**Negative-ion metabolite profile of human A375 melanoma cells: parental, vemurafenib-resistant, and resistant cells treated with ranolazine**

A375 is a human melanoma cell line that carries the BRAF V600E mutation. Vemurafenib-resistant cells were derived by exposing A375 cells to a high dose of the BRAF inhibitor vemurafenib for a week and then to a lower dose for several more weeks until resistant colonies grew out. A third group of resistant cells was also given ranolazine, an approved anti-anginal drug that dampens mitochondrial fatty acid oxidation. Extracts of the three cell populations were measured by reverse-phase LC-MS in negative ion mode.

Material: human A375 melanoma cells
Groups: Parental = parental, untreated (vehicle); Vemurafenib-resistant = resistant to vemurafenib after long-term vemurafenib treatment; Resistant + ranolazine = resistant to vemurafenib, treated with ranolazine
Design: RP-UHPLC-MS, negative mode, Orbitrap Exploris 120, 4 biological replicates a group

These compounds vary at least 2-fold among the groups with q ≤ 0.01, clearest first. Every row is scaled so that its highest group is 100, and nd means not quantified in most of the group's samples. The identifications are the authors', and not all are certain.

name	Parental	Vemurafenib-resistant	Resistant + ranolazine
6-Phosphogluconic acid	3	100	6
N-Acetylneuraminic acid	100	7	3
EPA	8	100	61
Phosphocreatine	100	7	17
FMN	10	100	76
Inosine	6	100	10
Arachidonic acid	7	100	27
Pantothenic acid	100	12	52
Guanosine	7	100	65
PRPP	100	27	10
trans-4-Hydroxyproline	100	14	22
Linoleic acid	16	100	51
Dihomo-gamma-linolenic acid	14	58	100
Uracil	11	100	50
Ribose 1-phosphate	16	100	72
Docosapentaenoic acid	17	100	62
2-Oxoglutaric acid	100	17	100
CMP-N-acetylneuraminic acid	100	26	22
Ribose	19	100	14
Docosahexaenoic acid	24	100	81
Lactic acid	100	19	19
UDP-glucose	100	26	51
ATP	100	24	31
UMP	73	100	18
Glutathione	100	25	35
Glucose	63	100	22
S-Adenosylhomocysteine	100	19	79
ADP	100	28	27
Glycerol 3-phosphate	100	58	30
UDP	100	47	30
CTP	100	34	30
CDP	100	41	32
GDP	100	43	30
UTP	100	38	30
2-Hydroxyglutaric acid or Citramalic acid	100	27	37
GTP	100	35	31
alpha-Linolenic acid	34	100	65
Ascorbic acid	100	89	27
1,3-Bisphosphoglyceric acid	56	37	100
Sedoheptulose 1-phosphate	52	100	36
5-Oxoproline	100	55	38
Fumaric acid	100	41	53
Phosphoenolpyruvic acid	43	66	100
Hydroxyindoleacetylglycine	43	100	59

Lactate, phosphocreatine and ATP are highest in the parental cells, which fits their reported glycolytic phenotype before resistance shifts them toward mitochondrial metabolism. Several polyunsaturated fatty acids (arachidonic acid, EPA, docosapentaenoic acid, DHA and linoleic acid) peak in the resistant cells and are lower when ranolazine is added, whereas dihomo-gamma-linolenic acid is highest with ranolazine. 6-Phosphogluconate, a pentose phosphate pathway intermediate, stands out as sharply higher in resistant cells than in either other group. The replicates in each group are repeat cultures derived from one cell line, not samples from separate individuals.